== Protein levels in human MDA-MB-231 breast and MIA PaCa-2 pancreatic cancer cells treated with the USP9X inhibitors WEHI-092 or FT709 [1-56 of 1815] ==

Two human cancer cell lines, MDA-MB-231 (triple-negative breast adenocarcinoma) and MIA PaCa-2 (pancreatic ductal adenocarcinoma), were treated for 24 h with DMSO vehicle or with 10 µM of one of two small-molecule inhibitors of USP9X. USP9X is a deubiquitinase that removes ubiquitin from many substrate proteins and protects them from proteasomal degradation, so blocking it is expected to lower the levels of its substrates. WEHI-092 is a newly described USP9X-selective inhibitor, and FT709 is an earlier USP9X inhibitor. Whole-cell proteomes were measured by label-free data-independent acquisition.

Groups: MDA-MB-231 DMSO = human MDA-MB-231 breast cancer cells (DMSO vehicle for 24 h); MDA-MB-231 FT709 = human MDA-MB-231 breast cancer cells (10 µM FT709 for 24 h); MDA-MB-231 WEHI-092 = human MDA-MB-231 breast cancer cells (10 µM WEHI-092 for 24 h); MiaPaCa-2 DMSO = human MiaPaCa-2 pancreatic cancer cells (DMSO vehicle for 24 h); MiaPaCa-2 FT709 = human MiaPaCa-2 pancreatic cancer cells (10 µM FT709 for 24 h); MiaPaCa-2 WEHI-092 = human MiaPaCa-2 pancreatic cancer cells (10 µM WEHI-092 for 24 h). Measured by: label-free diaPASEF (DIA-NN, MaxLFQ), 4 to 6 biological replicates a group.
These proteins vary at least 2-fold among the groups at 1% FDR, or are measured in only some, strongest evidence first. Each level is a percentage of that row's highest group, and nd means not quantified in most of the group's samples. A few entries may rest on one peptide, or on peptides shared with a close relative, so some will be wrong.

* H1-5 [P16401]; MDA-MB-231 DMSO = nd, MDA-MB-231 FT709 = <1, MDA-MB-231 WEHI-092 = <1, MiaPaCa-2 DMSO = 90, MiaPaCa-2 FT709 = 93, MiaPaCa-2 WEHI-092 = 100
* ALDH1A1/ALDH2 [P00352]; MDA-MB-231 DMSO = 3, MDA-MB-231 FT709 = 3, MDA-MB-231 WEHI-092 = 3, MiaPaCa-2 DMSO = 78, MiaPaCa-2 FT709 = 94, MiaPaCa-2 WEHI-092 = 100
* MARCKS [P29966]; MDA-MB-231 DMSO = 100, MDA-MB-231 FT709 = 93, MDA-MB-231 WEHI-092 = 93, MiaPaCa-2 DMSO = 1, MiaPaCa-2 FT709 = 1, MiaPaCa-2 WEHI-092 = 2
* NQO1 [P15559]; MDA-MB-231 DMSO = 2, MDA-MB-231 FT709 = 2, MDA-MB-231 WEHI-092 = 1, MiaPaCa-2 DMSO = 98, MiaPaCa-2 FT709 = 100, MiaPaCa-2 WEHI-092 = 98
* ANXA3 [P12429]; MDA-MB-231 DMSO = 99, MDA-MB-231 FT709 = 100, MDA-MB-231 WEHI-092 = 86, MiaPaCa-2 DMSO = 3, MiaPaCa-2 FT709 = 2, MiaPaCa-2 WEHI-092 = nd
* SFN [P31947]; MDA-MB-231 DMSO = 100, MDA-MB-231 FT709 = 90, MDA-MB-231 WEHI-092 = 100, MiaPaCa-2 DMSO = 5, MiaPaCa-2 FT709 = 6, MiaPaCa-2 WEHI-092 = 7
* PAPSS2 [O95340]; MDA-MB-231 DMSO = 96, MDA-MB-231 FT709 = 100, MDA-MB-231 WEHI-092 = 90, MiaPaCa-2 DMSO = 7, MiaPaCa-2 FT709 = 8, MiaPaCa-2 WEHI-092 = 6
* ERMP1 [Q7Z2K6]; MDA-MB-231 DMSO = 9, MDA-MB-231 FT709 = 8, MDA-MB-231 WEHI-092 = 8, MiaPaCa-2 DMSO = 97, MiaPaCa-2 FT709 = 100, MiaPaCa-2 WEHI-092 = 100
* PDLIM1 [O00151]; MDA-MB-231 DMSO = 100, MDA-MB-231 FT709 = 98, MDA-MB-231 WEHI-092 = 94, MiaPaCa-2 DMSO = 9, MiaPaCa-2 FT709 = 9, MiaPaCa-2 WEHI-092 = 8
* ITGA6 [P23229]; MDA-MB-231 DMSO = 94, MDA-MB-231 FT709 = 100, MDA-MB-231 WEHI-092 = 78, MiaPaCa-2 DMSO = 14, MiaPaCa-2 FT709 = 12, MiaPaCa-2 WEHI-092 = 11
* LDHB [P07195]; MDA-MB-231 DMSO = 95, MDA-MB-231 FT709 = 99, MDA-MB-231 WEHI-092 = 100, MiaPaCa-2 DMSO = 1, MiaPaCa-2 FT709 = 2, MiaPaCa-2 WEHI-092 = <1
* RAB27B/RAB27A [O00194]; MDA-MB-231 DMSO = 12, MDA-MB-231 FT709 = 14, MDA-MB-231 WEHI-092 = 12, MiaPaCa-2 DMSO = 68, MiaPaCa-2 FT709 = 83, MiaPaCa-2 WEHI-092 = 100
* MAP1B [P46821]; MDA-MB-231 DMSO = 100, MDA-MB-231 FT709 = 94, MDA-MB-231 WEHI-092 = 86, MiaPaCa-2 DMSO = 12, MiaPaCa-2 FT709 = 12, MiaPaCa-2 WEHI-092 = 12
* ITGA3 [P26006]; MDA-MB-231 DMSO = 95, MDA-MB-231 FT709 = 95, MDA-MB-231 WEHI-092 = 100, MiaPaCa-2 DMSO = 18, MiaPaCa-2 FT709 = 13, MiaPaCa-2 WEHI-092 = 13
* TYMS [P04818]; MDA-MB-231 DMSO = 100, MDA-MB-231 FT709 = 81, MDA-MB-231 WEHI-092 = 54, MiaPaCa-2 DMSO = 5, MiaPaCa-2 FT709 = 7, MiaPaCa-2 WEHI-092 = 6
* PDLIM5 [Q96HC4]; MDA-MB-231 DMSO = 100, MDA-MB-231 FT709 = 84, MDA-MB-231 WEHI-092 = 84, MiaPaCa-2 DMSO = 22, MiaPaCa-2 FT709 = 13, MiaPaCa-2 WEHI-092 = 15
* MTHFD2 [P13995]; MDA-MB-231 DMSO = 14, MDA-MB-231 FT709 = 15, MDA-MB-231 WEHI-092 = 13, MiaPaCa-2 DMSO = 89, MiaPaCa-2 FT709 = 100, MiaPaCa-2 WEHI-092 = 92
* CRAT [P43155]; MDA-MB-231 DMSO = 14, MDA-MB-231 FT709 = 15, MDA-MB-231 WEHI-092 = 18, MiaPaCa-2 DMSO = 99, MiaPaCa-2 FT709 = 96, MiaPaCa-2 WEHI-092 = 100
* SH3BGRL [O75368]; MDA-MB-231 DMSO = 100, MDA-MB-231 FT709 = 84, MDA-MB-231 WEHI-092 = 90, MiaPaCa-2 DMSO = 10, MiaPaCa-2 FT709 = 9, MiaPaCa-2 WEHI-092 = 8
* ATP1B1 [P05026]; MDA-MB-231 DMSO = 95, MDA-MB-231 FT709 = 100, MDA-MB-231 WEHI-092 = 95, MiaPaCa-2 DMSO = 15, MiaPaCa-2 FT709 = 17, MiaPaCa-2 WEHI-092 = 17
* RAP2B [P61225]; MDA-MB-231 DMSO = 15, MDA-MB-231 FT709 = 16, MDA-MB-231 WEHI-092 = 18, MiaPaCa-2 DMSO = 87, MiaPaCa-2 FT709 = 96, MiaPaCa-2 WEHI-092 = 100
* ASMTL [O95671]; MDA-MB-231 DMSO = 13, MDA-MB-231 FT709 = 12, MDA-MB-231 WEHI-092 = 15, MiaPaCa-2 DMSO = 99, MiaPaCa-2 FT709 = 100, MiaPaCa-2 WEHI-092 = 99
* LIPA [P38571]; MDA-MB-231 DMSO = 15, MDA-MB-231 FT709 = 14, MDA-MB-231 WEHI-092 = 18, MiaPaCa-2 DMSO = 100, MiaPaCa-2 FT709 = 90, MiaPaCa-2 WEHI-092 = 87
* RECQL [P46063]; MDA-MB-231 DMSO = 16, MDA-MB-231 FT709 = 16, MDA-MB-231 WEHI-092 = 16, MiaPaCa-2 DMSO = 98, MiaPaCa-2 FT709 = 98, MiaPaCa-2 WEHI-092 = 100
* CKB [P12277]; MDA-MB-231 DMSO = 89, MDA-MB-231 FT709 = 87, MDA-MB-231 WEHI-092 = 100, MiaPaCa-2 DMSO = nd, MiaPaCa-2 FT709 = 3, MiaPaCa-2 WEHI-092 = nd
* IFI16 [Q16666]; MDA-MB-231 DMSO = 84, MDA-MB-231 FT709 = 88, MDA-MB-231 WEHI-092 = 100, MiaPaCa-2 DMSO = 7, MiaPaCa-2 FT709 = 9, MiaPaCa-2 WEHI-092 = 11
* CKS1B [P61024]; MDA-MB-231 DMSO = 99, MDA-MB-231 FT709 = 100, MDA-MB-231 WEHI-092 = 90, MiaPaCa-2 DMSO = 16, MiaPaCa-2 FT709 = 10, MiaPaCa-2 WEHI-092 = 11
* CKMT1A [P12532]; MDA-MB-231 DMSO = 9, MDA-MB-231 FT709 = nd, MDA-MB-231 WEHI-092 = 8, MiaPaCa-2 DMSO = 100, MiaPaCa-2 FT709 = 95, MiaPaCa-2 WEHI-092 = 95
* LGALS3BP [Q08380]; MDA-MB-231 DMSO = 100, MDA-MB-231 FT709 = 97, MDA-MB-231 WEHI-092 = 93, MiaPaCa-2 DMSO = 14, MiaPaCa-2 FT709 = 17, MiaPaCa-2 WEHI-092 = 15
* DLGAP5 [Q15398]; MDA-MB-231 DMSO = 100, MDA-MB-231 FT709 = 97, MDA-MB-231 WEHI-092 = 92, MiaPaCa-2 DMSO = 11, MiaPaCa-2 FT709 = 12, MiaPaCa-2 WEHI-092 = 10
* CNN3/CNN2 [Q15417]; MDA-MB-231 DMSO = 100, MDA-MB-231 FT709 = 73, MDA-MB-231 WEHI-092 = 78, MiaPaCa-2 DMSO = 17, MiaPaCa-2 FT709 = 14, MiaPaCa-2 WEHI-092 = 16
* KIF2C [Q99661]; MDA-MB-231 DMSO = 100, MDA-MB-231 FT709 = 91, MDA-MB-231 WEHI-092 = 98, MiaPaCa-2 DMSO = 17, MiaPaCa-2 FT709 = 15, MiaPaCa-2 WEHI-092 = 20
* ZNF185 [O15231]; MDA-MB-231 DMSO = 97, MDA-MB-231 FT709 = 87, MDA-MB-231 WEHI-092 = 100, MiaPaCa-2 DMSO = 4, MiaPaCa-2 FT709 = 5, MiaPaCa-2 WEHI-092 = nd
* ANLN [Q9NQW6]; MDA-MB-231 DMSO = 90, MDA-MB-231 FT709 = 88, MDA-MB-231 WEHI-092 = 100, MiaPaCa-2 DMSO = 19, MiaPaCa-2 FT709 = 18, MiaPaCa-2 WEHI-092 = 21
* WARS1 [P23381]; MDA-MB-231 DMSO = 18, MDA-MB-231 FT709 = 19, MDA-MB-231 WEHI-092 = 20, MiaPaCa-2 DMSO = 100, MiaPaCa-2 FT709 = 98, MiaPaCa-2 WEHI-092 = 91
* HMOX1 [P09601]; MDA-MB-231 DMSO = 15, MDA-MB-231 FT709 = 14, MDA-MB-231 WEHI-092 = 8, MiaPaCa-2 DMSO = 44, MiaPaCa-2 FT709 = 64, MiaPaCa-2 WEHI-092 = 100
* GTPBP6 [O43824]; MDA-MB-231 DMSO = 13, MDA-MB-231 FT709 = 12, MDA-MB-231 WEHI-092 = 11, MiaPaCa-2 DMSO = 97, MiaPaCa-2 FT709 = 100, MiaPaCa-2 WEHI-092 = 87
* AKR1C3/AKR1C1 [P42330]; MDA-MB-231 DMSO = 15, MDA-MB-231 FT709 = 14, MDA-MB-231 WEHI-092 = 16, MiaPaCa-2 DMSO = 85, MiaPaCa-2 FT709 = 91, MiaPaCa-2 WEHI-092 = 100
* RRM2 [P31350]; MDA-MB-231 DMSO = 100, MDA-MB-231 FT709 = 89, MDA-MB-231 WEHI-092 = 70, MiaPaCa-2 DMSO = 14, MiaPaCa-2 FT709 = 12, MiaPaCa-2 WEHI-092 = 15
* TPX2 [Q9ULW0]; MDA-MB-231 DMSO = 84, MDA-MB-231 FT709 = 88, MDA-MB-231 WEHI-092 = 100, MiaPaCa-2 DMSO = 16, MiaPaCa-2 FT709 = 18, MiaPaCa-2 WEHI-092 = 22
* SLC38A2 [Q96QD8]; MDA-MB-231 DMSO = 19, MDA-MB-231 FT709 = 18, MDA-MB-231 WEHI-092 = 17, MiaPaCa-2 DMSO = 95, MiaPaCa-2 FT709 = 100, MiaPaCa-2 WEHI-092 = 93
* MLF2 [Q15773]; MDA-MB-231 DMSO = 16, MDA-MB-231 FT709 = 14, MDA-MB-231 WEHI-092 = 18, MiaPaCa-2 DMSO = 95, MiaPaCa-2 FT709 = 89, MiaPaCa-2 WEHI-092 = 100
* KPNA2 [P52292]; MDA-MB-231 DMSO = 100, MDA-MB-231 FT709 = 99, MDA-MB-231 WEHI-092 = 98, MiaPaCa-2 DMSO = 20, MiaPaCa-2 FT709 = 22, MiaPaCa-2 WEHI-092 = 22
* UBE2S [Q16763]; MDA-MB-231 DMSO = 100, MDA-MB-231 FT709 = 95, MDA-MB-231 WEHI-092 = 86, MiaPaCa-2 DMSO = 11, MiaPaCa-2 FT709 = 10, MiaPaCa-2 WEHI-092 = 9
* SEMA3C [Q99985]; MDA-MB-231 DMSO = 14, MDA-MB-231 FT709 = 14, MDA-MB-231 WEHI-092 = 15, MiaPaCa-2 DMSO = 66, MiaPaCa-2 FT709 = 100, MiaPaCa-2 WEHI-092 = 88
* ALDH4A1 [P30038]; MDA-MB-231 DMSO = 16, MDA-MB-231 FT709 = 17, MDA-MB-231 WEHI-092 = 17, MiaPaCa-2 DMSO = 91, MiaPaCa-2 FT709 = 95, MiaPaCa-2 WEHI-092 = 100
* CD55 [P08174]; MDA-MB-231 DMSO = 85, MDA-MB-231 FT709 = 100, MDA-MB-231 WEHI-092 = 78, MiaPaCa-2 DMSO = 12, MiaPaCa-2 FT709 = 13, MiaPaCa-2 WEHI-092 = 14
* RAP2A/RAP2B/RAP2C [P10114]; MDA-MB-231 DMSO = 15, MDA-MB-231 FT709 = 18, MDA-MB-231 WEHI-092 = 20, MiaPaCa-2 DMSO = 88, MiaPaCa-2 FT709 = 87, MiaPaCa-2 WEHI-092 = 100
* PCK2 [Q16822]; MDA-MB-231 DMSO = 21, MDA-MB-231 FT709 = 23, MDA-MB-231 WEHI-092 = 23, MiaPaCa-2 DMSO = 100, MiaPaCa-2 FT709 = 100, MiaPaCa-2 WEHI-092 = 96
* CPPED1 [Q9BRF8]; MDA-MB-231 DMSO = 100, MDA-MB-231 FT709 = 94, MDA-MB-231 WEHI-092 = 79, MiaPaCa-2 DMSO = 17, MiaPaCa-2 FT709 = 18, MiaPaCa-2 WEHI-092 = 9
* TRIP12 [Q14669]; MDA-MB-231 DMSO = 26, MDA-MB-231 FT709 = 22, MDA-MB-231 WEHI-092 = 22, MiaPaCa-2 DMSO = 100, MiaPaCa-2 FT709 = 75, MiaPaCa-2 WEHI-092 = 79
* PDIA4 [P13667]; MDA-MB-231 DMSO = 22, MDA-MB-231 FT709 = 23, MDA-MB-231 WEHI-092 = 24, MiaPaCa-2 DMSO = 89, MiaPaCa-2 FT709 = 100, MiaPaCa-2 WEHI-092 = 86
* ASS1 [P00966]; MDA-MB-231 DMSO = 14, MDA-MB-231 FT709 = 16, MDA-MB-231 WEHI-092 = nd, MiaPaCa-2 DMSO = 100, MiaPaCa-2 FT709 = 90, MiaPaCa-2 WEHI-092 = 77
* SPTBN1 [Q01082]; MDA-MB-231 DMSO = 100, MDA-MB-231 FT709 = 99, MDA-MB-231 WEHI-092 = 95, MiaPaCa-2 DMSO = 23, MiaPaCa-2 FT709 = 22, MiaPaCa-2 WEHI-092 = 22
* FDXR [P22570]; MDA-MB-231 DMSO = 22, MDA-MB-231 FT709 = 22, MDA-MB-231 WEHI-092 = 23, MiaPaCa-2 DMSO = 97, MiaPaCa-2 FT709 = 98, MiaPaCa-2 WEHI-092 = 100
* LMO7 [Q8WWI1]; MDA-MB-231 DMSO = 98, MDA-MB-231 FT709 = 100, MDA-MB-231 WEHI-092 = 99, MiaPaCa-2 DMSO = 12, MiaPaCa-2 FT709 = 11, MiaPaCa-2 WEHI-092 = 15

The strongest contrasts separate the two cell lines rather than the treatments. MARCKS, annexin A3, 14-3-3 sigma, LDHB and creatine kinase B are high in MDA-MB-231, while ALDH1A1, MTHFD2, mitochondrial creatine kinase and NQO1 are high in MIA PaCa-2. The very low NQO1 in MDA-MB-231 fits the loss-of-function NQO1 variant this line is known to carry, and the inhibitor effects within each line are much smaller than the differences between the lines.